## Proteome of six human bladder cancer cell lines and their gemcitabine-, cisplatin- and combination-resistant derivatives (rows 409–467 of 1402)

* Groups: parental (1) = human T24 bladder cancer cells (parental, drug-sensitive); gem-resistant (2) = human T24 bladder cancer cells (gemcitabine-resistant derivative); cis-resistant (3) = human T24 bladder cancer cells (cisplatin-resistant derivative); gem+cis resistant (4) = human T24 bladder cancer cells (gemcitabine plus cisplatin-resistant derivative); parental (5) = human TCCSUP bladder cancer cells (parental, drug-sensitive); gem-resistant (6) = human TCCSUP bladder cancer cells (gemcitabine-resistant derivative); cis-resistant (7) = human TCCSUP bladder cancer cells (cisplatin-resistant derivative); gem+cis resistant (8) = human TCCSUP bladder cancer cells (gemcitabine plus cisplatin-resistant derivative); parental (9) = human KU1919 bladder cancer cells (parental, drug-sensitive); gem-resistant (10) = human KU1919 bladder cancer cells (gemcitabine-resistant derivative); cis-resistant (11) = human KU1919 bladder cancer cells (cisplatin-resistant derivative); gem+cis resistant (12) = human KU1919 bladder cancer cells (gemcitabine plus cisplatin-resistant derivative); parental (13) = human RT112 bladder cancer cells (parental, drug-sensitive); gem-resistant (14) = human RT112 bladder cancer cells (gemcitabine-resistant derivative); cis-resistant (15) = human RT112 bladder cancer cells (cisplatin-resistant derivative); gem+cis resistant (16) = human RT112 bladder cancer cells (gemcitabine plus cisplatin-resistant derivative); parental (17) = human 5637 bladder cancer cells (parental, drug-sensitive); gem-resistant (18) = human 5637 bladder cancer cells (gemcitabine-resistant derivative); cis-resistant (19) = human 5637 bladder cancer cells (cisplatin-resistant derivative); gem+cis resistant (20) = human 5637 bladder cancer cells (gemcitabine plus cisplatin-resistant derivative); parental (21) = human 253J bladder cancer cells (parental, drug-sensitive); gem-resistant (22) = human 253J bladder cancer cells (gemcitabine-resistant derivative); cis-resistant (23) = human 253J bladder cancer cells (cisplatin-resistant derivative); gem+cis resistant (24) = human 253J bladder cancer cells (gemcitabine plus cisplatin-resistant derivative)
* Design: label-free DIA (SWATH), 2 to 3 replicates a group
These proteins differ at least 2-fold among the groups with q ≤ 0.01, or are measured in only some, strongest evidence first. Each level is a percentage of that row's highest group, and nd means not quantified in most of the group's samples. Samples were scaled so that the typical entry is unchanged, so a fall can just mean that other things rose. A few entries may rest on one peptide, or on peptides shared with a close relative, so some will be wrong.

| gene name | protein name | parental (1) | gem-resistant (2) | cis-resistant (3) | gem+cis resistant (4) | parental (5) | gem-resistant (6) | cis-resistant (7) | gem+cis resistant (8) | parental (9) | gem-resistant (10) | cis-resistant (11) | gem+cis resistant (12) | parental (13) | gem-resistant (14) | cis-resistant (15) | gem+cis resistant (16) | parental (17) | gem-resistant (18) | cis-resistant (19) | gem+cis resistant (20) | parental (21) | gem-resistant (22) | cis-resistant (23) | gem+cis resistant (24) |
| --- | --- | --- | --- | --- | --- | --- | --- | --- | --- | --- | --- | --- | --- | --- | --- | --- | --- | --- | --- | --- | --- | --- | --- | --- | --- |
| CTSA | Lysosomal protective protein | 100 | 45 | 72 | 71 | 17 | 64 | 83 | 43 | 52 | 20 | 28 | 31 | 22 | nd | 30 | nd | 30 | nd | 25 | 25 | 64 | 86 | 71 | 68 |
| HMGB3 | High mobility group protein B3 | 59 | 52 | 47 | 42 | 17 | 47 | 22 | nd | 37 | 38 | 23 | 75 | 51 | 47 | 55 | 46 | 93 | 100 | 63 | 74 | 33 | 12 | 22 | 20 |
| LTA4H | Leukotriene A-4 hydrolase | 31 | 31 | 44 | 44 | 21 | 26 | 28 | 34 | 61 | 39 | 31 | 39 | 81 | 77 | 97 | 100 | 40 | 29 | 40 | 47 | 23 | 25 | 31 | 26 |
| SUPT16H | FACT complex subunit SPT16 | 85 | 100 | 91 | 98 | 58 | 50 | 58 | 64 | 67 | 59 | 70 | 62 | 54 | 52 | 73 | 68 | 40 | 67 | 50 | 60 | 19 | 23 | 28 | 31 |
| ALDH16A1 | Aldehyde dehydrogenase family 16 member A1 | 31 | 15 | 23 | 28 | 21 | 50 | 27 | 27 | 98 | 100 | 69 | 77 | 45 | 71 | 58 | 29 | 12 | 16 | 29 | 12 | 48 | 64 | 47 | 42 |
| AKR1A1 | Aldo-keto reductase family 1 member A1 | 83 | 64 | 34 | 73 | 81 | 80 | 57 | 29 | 42 | 82 | 66 | 67 | 74 | 100 | 35 | 50 | 18 | 29 | 16 | 14 | 32 | 35 | 35 | 29 |
| LDHB | L-lactate dehydrogenase B chain | 80 | 89 | 100 | 78 | 45 | 26 | 33 | 45 | 56 | 52 | 49 | 44 | 38 | 43 | 47 | 37 | 36 | 22 | 25 | 26 | 78 | 87 | 55 | 69 |
| CZIB | CXXC motif containing zinc binding protein | 27 | 29 | 19 | 24 | 55 | 65 | 33 | 31 | 53 | 40 | 45 | 38 | 60 | 73 | 52 | 70 | 43 | 68 | 51 | 81 | 100 | 95 | 97 | 87 |
| CCN1 | CCN family member 1 | 35 | 100 | 83 | 35 | 27 | 11 | 14 | 27 | 18 | 32 | 14 | 20 | nd | nd | nd | nd | nd | nd | 34 | nd | 19 | 24 | 21 | 23 |
| GLOD4 | Glyoxalase domain-containing protein 4 | 41 | 49 | 87 | 76 | 21 | 47 | 50 | 54 | 89 | 66 | 57 | 67 | 49 | 86 | 96 | 100 | 39 | 20 | 22 | 31 | 36 | 47 | 41 | 45 |
| TIMM9 | Mitochondrial import inner membrane translocase subunit Tim9 | 25 | 28 | 25 | 30 | 36 | 29 | 24 | 36 | 48 | 30 | 34 | 19 | 12 | 6 | 14 | 12 | 40 | 32 | 56 | 46 | 89 | 65 | 100 | 81 |
| IDH1 | Isocitrate dehydrogenase [NADP] cytoplasmic | 45 | 28 | 31 | 32 | 26 | 39 | 30 | 19 | 21 | 19 | 20 | 23 | 98 | 100 | 71 | 56 | 30 | 25 | 41 | 45 | 56 | 42 | 54 | 56 |
| UPP1 | Uridine phosphorylase 1 | 36 | nd | 72 | nd | 18 | 100 | 23 | 14 | 56 | 31 | 37 | 19 | 19 | nd | 26 | nd | 14 | 9 | 20 | nd | 45 | 39 | 69 | nd |
| COMT | Catechol O-methyltransferase | 11 | 9 | 8 | 21 | 12 | 11 | 14 | 8 | 66 | 59 | 78 | 28 | 87 | 67 | 69 | 100 | 30 | 31 | 22 | 15 | 29 | 10 | 10 | 7 |
| TFPI2 | Tissue factor pathway inhibitor 2 | 53 | 39 | 94 | 78 | nd | nd | nd | nd | 28 | 11 | 9 | nd | 14 | nd | nd | nd | nd | 6 | 9 | nd | 44 | 100 | 91 | 66 |
| RPL7 | Large ribosomal subunit protein uL30 | 58 | 82 | 82 | 73 | 61 | 67 | 62 | 100 | 63 | 53 | 36 | 47 | 67 | 55 | 54 | 47 | 30 | 15 | 27 | 16 | 30 | 32 | 36 | 56 |
| LMNB2 | Lamin-B2 | 69 | 41 | 60 | 60 | 39 | 31 | 34 | 41 | 80 | 89 | 88 | 100 | 42 | 46 | 52 | 36 | 59 | 50 | 68 | 40 | 32 | 39 | 46 | 36 |
| CASP7 | Caspase-7 | nd | 41 | 33 | 29 | 100 | 38 | 65 | 37 | 17 | 26 | 25 | 34 | 20 | 7 | 17 | 19 | 45 | 58 | 53 | 89 | 59 | 51 | 63 | 99 |
| TIMM8B | Mitochondrial import inner membrane translocase subunit Tim8 B | 28 | 26 | 55 | 47 | 50 | 50 | 48 | 65 | 18 | 13 | 11 | 10 | 67 | 79 | 100 | 52 | 15 | 17 | 38 | 67 | 17 | 18 | 15 | 18 |
| CD2BP2 | CD2 antigen cytoplasmic tail-binding protein 2 | 32 | 25 | 39 | 28 | 69 | 42 | 47 | 43 | 34 | 29 | 28 | 29 | 55 | 48 | 69 | 50 | 21 | 18 | 17 | 16 | 81 | 100 | 84 | 76 |
| GALNT2 | Polypeptide N-acetylgalactosaminyltransferase 2 | 8 | 50 | 9 | 29 | 74 | 56 | 28 | 34 | 59 | 78 | 37 | 63 | 53 | 100 | 30 | 44 | 24 | 31 | 61 | 55 | 52 | 23 | 15 | 21 |
| MYH9 | Myosin-9 | 100 | 80 | 74 | 68 | 27 | 82 | 40 | 44 | 52 | 92 | 56 | 77 | 50 | 63 | 33 | 38 | 40 | 67 | 61 | 65 | 76 | 98 | 61 | 64 |
| PAPSS2 | Bifunctional 3'-phosphoadenosine 5'-phosphosulfate synthase 2 | 27 | 18 | 22 | 14 | 100 | 55 | 53 | 33 | 15 | 21 | 20 | 11 | nd | nd | nd | nd | nd | nd | nd | nd | 8 | 42 | nd | nd |
| PDHB | Pyruvate dehydrogenase E1 component subunit beta, mitochondrial | 5 | 9 | 10 | 13 | 22 | 59 | 28 | 54 | 44 | 8 | 15 | 9 | 5 | nd | 12 | 10 | 23 | 36 | 17 | 20 | 100 | 68 | 56 | 40 |
| TBC1D9B | TBC1 domain family member 9B | nd | nd | nd | 4 | 54 | nd | 55 | 36 | 35 | nd | nd | 42 | nd | nd | nd | nd | 100 | 57 | 60 | nd | nd | nd | nd | nd |
| FARSB | Phenylalanine--tRNA ligase beta subunit | 67 | 79 | 88 | 80 | 69 | 53 | 50 | 45 | 76 | 75 | 80 | 84 | 100 | 68 | 68 | 56 | 43 | 66 | 56 | 73 | 22 | 22 | 22 | 30 |
| PTPN11 | Tyrosine-protein phosphatase non-receptor type 11 | 37 | 23 | 27 | 14 | 35 | 24 | 23 | 38 | 23 | 19 | 32 | 24 | 49 | 42 | 37 | 33 | 47 | 97 | 81 | 100 | 42 | 33 | 37 | 41 |
| PLIN3 | Perilipin-3 | 62 | 42 | 35 | 48 | 48 | 57 | 76 | 58 | 95 | 86 | 100 | 86 | 28 | 44 | 27 | 28 | 32 | 37 | 48 | 43 | 76 | 83 | 94 | 65 |
| SVIL | Supervillin | nd | nd | nd | nd | 14 | 76 | nd | nd | 22 | 42 | 24 | 32 | 32 | 17 | 14 | 19 | 35 | 100 | 38 | 31 | 33 | 50 | 31 | 44 |
| CKAP5 | Cytoskeleton-associated protein 5 | 33 | 38 | 38 | 34 | 78 | 71 | 35 | 45 | 13 | 23 | 32 | 29 | 42 | 39 | 37 | 21 | 57 | 51 | 54 | 100 | 38 | 14 | 9 | 22 |
| RRM2B | Ribonucleoside-diphosphate reductase subunit M2 B | 32 | 91 | 43 | 100 | 10 | 53 | 33 | 23 | 29 | 36 | 87 | 96 | 19 | 38 | 19 | 16 | 14 | nd | 12 | 36 | nd | 6 | 12 | 8 |
| UBE2A | Ubiquitin-conjugating enzyme E2 A | 31 | 26 | 33 | 30 | 85 | 100 | 93 | 67 | 32 | 31 | 20 | 31 | 33 | 33 | 39 | 40 | 27 | 41 | 46 | 45 | 58 | 77 | 77 | 74 |
| MAPRE1 | Microtubule-associated protein RP/EB family member 1 | 71 | 67 | 78 | 68 | 42 | 49 | 75 | 39 | 100 | 75 | 69 | 87 | 82 | 55 | 51 | 36 | 42 | 27 | 33 | 24 | 44 | 36 | 40 | 49 |
| DCXR | L-xylulose reductase | 46 | 41 | 100 | 99 | nd | 14 | nd | nd | 36 | 13 | 22 | 17 | 28 | 25 | 73 | 54 | 20 | 26 | 10 | 36 | 15 | nd | nd | 23 |
| AP3B1 | AP-3 complex subunit beta-1 | 72 | 49 | 53 | 100 | 75 | 90 | 66 | 53 | 51 | 62 | 77 | 65 | 35 | 26 | 20 | 17 | 33 | 43 | 39 | 24 | 69 | 81 | 70 | 61 |
| SRP54 | Signal recognition particle subunit SRP54 | 75 | 100 | 86 | 73 | 69 | 77 | 82 | 84 | 24 | 19 | 24 | 35 | 79 | 82 | 81 | 73 | 54 | 58 | 45 | 61 | 64 | 37 | 53 | 56 |
| HEXIM1 | Protein HEXIM1 | 71 | 51 | 26 | 32 | 53 | 20 | 38 | 27 | 98 | 60 | 86 | 100 | 67 | 50 | 53 | 64 | 73 | 54 | 56 | 38 | 77 | 84 | 53 | 93 |
| EHD2 | EH domain-containing protein 2 | 28 | 62 | 55 | 67 | 52 | 100 | 80 | 60 | 18 | 36 | 13 | 28 | 26 | 34 | 16 | 36 | 33 | 18 | 26 | 19 | 30 | 16 | nd | 27 |
| DNAJB4 | DnaJ homolog subfamily B member 4 | 47 | 29 | 25 | 15 | 60 | 70 | 31 | 22 | 25 | 21 | 40 | 34 | 13 | 19 | 26 | 19 | 52 | 44 | 68 | 18 | 100 | 75 | 57 | 61 |
| IFT27 | Intraflagellar transport protein 27 homolog | nd | nd | nd | nd | nd | nd | nd | nd | 19 | 28 | 47 | 25 | 23 | nd | 27 | nd | 14 | 37 | 14 | 10 | 100 | 81 | 56 | 47 |
| ME1 | NADP-dependent malic enzyme | 16 | nd | 20 | nd | 21 | 14 | 10 | 14 | 23 | 21 | nd | 100 | nd | nd | nd | nd | nd | nd | 96 | 72 | nd | nd | nd | nd |
| NUDT21 | Cleavage and polyadenylation specificity factor subunit 5 | 61 | 82 | 86 | 82 | 77 | 53 | 57 | 76 | 97 | 79 | 68 | 77 | 81 | 100 | 97 | 76 | 97 | 47 | 79 | 96 | 23 | 25 | 24 | 30 |
| TPD52 | Tumor protein D52 | 70 | 68 | 71 | 71 | 26 | 58 | 9 | 24 | 77 | 96 | 62 | 100 | 71 | 70 | 41 | 42 | 78 | 100 | 91 | 30 | 74 | 97 | 62 | 59 |
| HNRNPA0 | Heterogeneous nuclear ribonucleoprotein A0 | 45 | 37 | 38 | 39 | 30 | 35 | 26 | 33 | 65 | 50 | 37 | 49 | 47 | 60 | 44 | 40 | 52 | 46 | 25 | 24 | 73 | 85 | 100 | 65 |
| TAGLN | Transgelin | 2 | 16 | 3 | 6 | 9 | 42 | 100 | 31 | nd | 9 | nd | nd | nd | nd | nd | nd | nd | nd | nd | nd | nd | nd | nd | nd |
| EHD4 | EH domain-containing protein 4 | 76 | 55 | 48 | 63 | 75 | 45 | 33 | 48 | 75 | 92 | 64 | 61 | 50 | 32 | 44 | 35 | 100 | 77 | 62 | 92 | 35 | 19 | 50 | 57 |
| CARMIL1 | F-actin-uncapping protein LRRC16A | 16 | nd | nd | 11 | 6 | 30 | 24 | 17 | 79 | 66 | 60 | 70 | 84 | 100 | 78 | nd | 18 | 16 | nd | 16 | 79 | 56 | 38 | 80 |
| ENO1 | Alpha-enolase | 33 | 34 | 20 | 23 | 45 | 44 | 39 | 41 | 73 | 88 | 100 | 100 | 34 | 33 | 36 | 52 | 30 | 40 | 34 | 36 | 61 | 86 | 60 | 43 |
| PBDC1 | Protein PBDC1 | 68 | 63 | 94 | 100 | 14 | 26 | 34 | 39 | 80 | 78 | 53 | 69 | 16 | nd | 67 | 47 | 50 | 87 | 93 | 90 | 78 | 35 | 49 | 40 |
| ACTN1 | Alpha-actinin-1 | 80 | 89 | 80 | 100 | 33 | 78 | 70 | 54 | 42 | 43 | 46 | 37 | 21 | 29 | 38 | 31 | 27 | 32 | 31 | 25 | 39 | 52 | 37 | 37 |
| SLMAP | Sarcolemmal membrane-associated protein | 10 | 21 | 7 | 17 | 83 | 40 | 28 | nd | 91 | 96 | 73 | 94 | 3 | 6 | 6 | 4 | nd | 46 | 68 | 100 | 33 | 45 | 35 | 18 |
| NCL | Nucleolin | 31 | 44 | 52 | 43 | 19 | 20 | 21 | 29 | 37 | 32 | 35 | 32 | 62 | 50 | 54 | 60 | 39 | 34 | 36 | 28 | 59 | 98 | 100 | 86 |
| HOOK3 | Protein Hook homolog 3 | 26 | 37 | 44 | 45 | 31 | 46 | 100 | 69 | nd | nd | 20 | nd | 23 | nd | nd | nd | nd | nd | 8 | nd | nd | nd | nd | nd |
| SLC3A2 | Amino acid transporter heavy chain SLC3A2 | 14 | 23 | 21 | 24 | 100 | 92 | 81 | 54 | 64 | 57 | 47 | 43 | 24 | 17 | 17 | 41 | 50 | 79 | 66 | 45 | 17 | 9 | 8 | 5 |
| GART | Trifunctional purine biosynthetic protein adenosine-3 | 24 | 28 | 43 | 37 | 56 | 31 | 43 | 63 | 83 | 60 | 76 | 51 | 100 | 61 | 94 | 61 | 73 | 54 | 54 | 49 | 56 | 62 | 51 | 58 |
| PSMD8 | 26S proteasome non-ATPase regulatory subunit 8 | 41 | 56 | 71 | 48 | 82 | 100 | 81 | 97 | 33 | 30 | 26 | 31 | 46 | 38 | 48 | 43 | 21 | 19 | 35 | 34 | nd | 69 | nd | 65 |
| BZW2 | eIF5-mimic protein 1 | 46 | 24 | 47 | 17 | 37 | 33 | 53 | 52 | 23 | 22 | 23 | 15 | 97 | 70 | 100 | 88 | 48 | 48 | 63 | 63 | 93 | 30 | 61 | 51 |
| USP7 | Ubiquitin carboxyl-terminal hydrolase 7 | 91 | 82 | 100 | 91 | 54 | 43 | 37 | 39 | 47 | 57 | 57 | 60 | 73 | 51 | 54 | 26 | 41 | 14 | 37 | 51 | 58 | 47 | 48 | 64 |
| HNRNPH1 | Heterogeneous nuclear ribonucleoprotein H | 23 | 22 | 26 | 23 | 16 | 17 | 11 | 19 | 59 | 57 | 46 | 50 | 42 | 72 | 65 | 89 | 84 | 100 | 69 | 73 | 42 | 63 | 71 | 48 |